**Metabolites in mouse bone marrow-derived macrophages with activated Kras or Hras after engulfing live or killed E. coli**

Bone marrow-derived macrophages were grown with M-CSF from wild-type mice, from mice carrying a tamoxifen-activated Cre, from Cre mice carrying a Kras G12V allele switched on in culture, and from mice carrying an activating Hras G12S mutation. The macrophages were left alone or fed live or killed 13C-labelled E. coli for 6 or 18 hours, and small polar metabolites were measured in positive ion mode. Macrophages break down ingested bacteria in phagolysosomes and can reuse the released carbon and amino acids. Constitutively active Ras is known to promote uptake and use of extracellular protein in cancer cells.

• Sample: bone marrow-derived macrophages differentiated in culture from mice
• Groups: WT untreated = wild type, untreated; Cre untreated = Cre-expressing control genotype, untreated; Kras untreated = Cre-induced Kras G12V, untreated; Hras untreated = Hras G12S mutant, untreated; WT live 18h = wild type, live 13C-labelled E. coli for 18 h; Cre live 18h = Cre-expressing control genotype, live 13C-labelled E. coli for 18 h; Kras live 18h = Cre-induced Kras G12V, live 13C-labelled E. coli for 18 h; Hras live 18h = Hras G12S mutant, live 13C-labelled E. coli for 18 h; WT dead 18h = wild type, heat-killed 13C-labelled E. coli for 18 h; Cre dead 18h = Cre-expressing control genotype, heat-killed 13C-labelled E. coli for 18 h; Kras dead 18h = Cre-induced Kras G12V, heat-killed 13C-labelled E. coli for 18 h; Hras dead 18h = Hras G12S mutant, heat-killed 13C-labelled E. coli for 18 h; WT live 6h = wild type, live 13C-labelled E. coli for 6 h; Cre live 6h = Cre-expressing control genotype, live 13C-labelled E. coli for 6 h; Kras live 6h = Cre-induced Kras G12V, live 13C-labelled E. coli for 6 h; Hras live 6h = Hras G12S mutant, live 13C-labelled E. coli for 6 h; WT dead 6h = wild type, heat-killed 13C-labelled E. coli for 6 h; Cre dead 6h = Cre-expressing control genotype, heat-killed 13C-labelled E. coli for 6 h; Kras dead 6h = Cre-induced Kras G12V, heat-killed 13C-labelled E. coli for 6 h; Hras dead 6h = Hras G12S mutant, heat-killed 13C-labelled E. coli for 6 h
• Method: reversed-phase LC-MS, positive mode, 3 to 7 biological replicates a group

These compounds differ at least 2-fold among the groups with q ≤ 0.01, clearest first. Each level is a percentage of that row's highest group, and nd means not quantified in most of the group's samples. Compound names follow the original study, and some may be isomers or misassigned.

Compound,WT untreated,Cre untreated,Kras untreated,Hras untreated,WT live 18h,Cre live 18h,Kras live 18h,Hras live 18h,WT dead 18h,Cre dead 18h,Kras dead 18h,Hras dead 18h,WT live 6h,Cre live 6h,Kras live 6h,Hras live 6h,WT dead 6h,Cre dead 6h,Kras dead 6h,Hras dead 6h
Spermine,18,9,5,100,2,<1,<1,<1,4,2,2,11,1,<1,<1,<1,7,<1,<1,3
Spermidine,100,81,79,93,25,27,44,18,71,45,74,61,19,5,5,14,53,5,10,64
Citrulline,18,21,14,13,49,100,76,44,44,96,98,42,18,15,14,18,18,18,10,25
CAR 3:0,38,53,77,23,6,17,24,9,8,19,41,12,15,74,56,16,44,69,100,41
N-Acetylcitrulline,18,57,45,38,5,13,8,4,6,16,20,19,23,33,28,32,43,53,57,100
Proline,9,13,11,6,9,18,14,14,9,16,20,7,58,13,14,100,9,13,11,16
CAR 2:0,29,29,26,14,8,24,17,6,15,29,32,13,18,46,39,13,57,100,58,71
5-Hydroxyisouric acid,62,28,42,23,11,51,51,16,29,70,100,24,6,18,10,7,9,31,16,14
NAD+,30,26,39,24,5,21,10,17,4,18,19,5,50,69,38,100,26,37,20,17
gamma-Oxalocrotonic acid,34,100,90,29,10,41,34,9,14,30,36,8,14,25,32,15,16,26,30,23
Creatine,89,97,100,70,34,79,66,26,59,95,85,45,23,36,34,10,49,64,42,45
Putrescine,13,11,13,11,51,72,84,73,29,21,42,15,63,100,90,72,65,19,21,35
Aspartic acid,28,48,100,18,9,8,9,11,9,13,14,8,14,17,18,12,13,14,17,23
N-Acetylornithine,19,65,54,32,8,15,16,9,9,20,24,15,8,36,33,35,12,54,55,100
gamma-Glutamylputrescine,25,73,58,38,9,19,27,12,12,25,27,15,13,42,39,32,24,57,63,100
Methionine,23,100,81,29,9,27,27,16,13,25,33,18,17,40,32,43,19,37,69,81
Picolinic acid,15,16,17,15,24,30,31,48,19,20,23,19,66,60,61,100,25,24,18,29
Arginine,36,51,59,29,16,45,34,14,28,62,60,26,38,68,61,55,32,100,65,74
gamma-Glutamylglutamine,48,77,100,34,15,33,37,9,20,41,62,36,14,69,63,42,29,78,72,97
Glutamine,100,59,60,56,23,58,54,28,44,88,90,51,18,20,20,19,19,46,32,55
Guanidoacetic acid,77,95,65,62,31,45,24,13,30,55,33,26,30,58,22,25,74,76,35,100
Nicotinamide,45,86,92,45,14,72,89,39,27,66,100,34,25,56,77,37,23,57,58,44
Cysteinylglycine,61,75,100,37,22,66,60,27,41,71,98,29,28,47,49,44,32,50,43,25
Acetylcholine,49,82,84,35,27,48,44,16,24,57,67,26,21,44,45,25,48,56,45,100
gamma-Glutamylalanine,35,75,67,36,31,37,27,36,34,36,45,29,40,59,58,54,73,80,72,100
Glutamic acid,100,88,86,71,35,63,70,29,60,95,95,46,33,36,35,41,43,47,50,71
Adenosine,85,49,85,100,22,19,50,10,20,33,38,16,34,12,14,22,42,9,30,53
Leucine,30,100,73,46,20,45,38,20,21,45,60,28,26,51,72,42,37,50,72,93
Indole-3-acetic acid,100,43,40,43,20,48,41,12,29,32,49,16,34,33,34,26,40,62,49,78
Tryptophan,40,86,58,27,36,81,78,31,35,71,100,36,39,72,74,63,41,77,61,80
N-Formylkynurenine,33,57,63,33,9,16,18,20,10,28,34,22,7,50,36,35,18,54,78,100
5-Oxoproline,94,79,81,67,31,64,61,33,56,93,100,48,28,32,30,30,36,47,47,73
Alanine,73,85,86,46,40,77,62,39,49,100,100,43,41,43,45,28,40,54,49,76
Kynurenine,100,95,67,66,15,18,79,18,35,64,71,76,16,17,16,12,63,27,17,71
Phenylalanine,24,100,56,28,14,31,32,19,17,29,45,17,20,37,53,41,30,37,47,60
Cysteine,65,49,60,46,32,62,69,35,61,82,100,62,34,74,65,42,45,61,54,85
Adenine,69,44,71,65,61,39,60,53,20,39,33,19,100,56,63,66,67,38,54,89
Tyrosine,35,81,63,32,26,53,59,43,26,51,72,34,54,60,76,100,37,57,57,80
Anthranilic acid,55,64,63,39,35,42,43,36,36,52,52,38,46,53,63,70,44,68,64,100
Indolepyruvic acid,34,80,57,21,24,67,54,37,24,40,68,22,57,47,52,100,36,73,48,73

Citrulline, which inducible nitric oxide synthase releases alongside nitric oxide, is highest 18 hours after bacteria were added and low in untreated and 6-hour macrophages. Picolinic acid, a product of the kynurenine branch of tryptophan breakdown, peaks 6 hours after live bacteria, while spermidine is highest in untreated cells. Each genotype comes from its own set of mice and cultures, so differences confined to one genotype may reflect the individual preparation rather than the Ras mutation.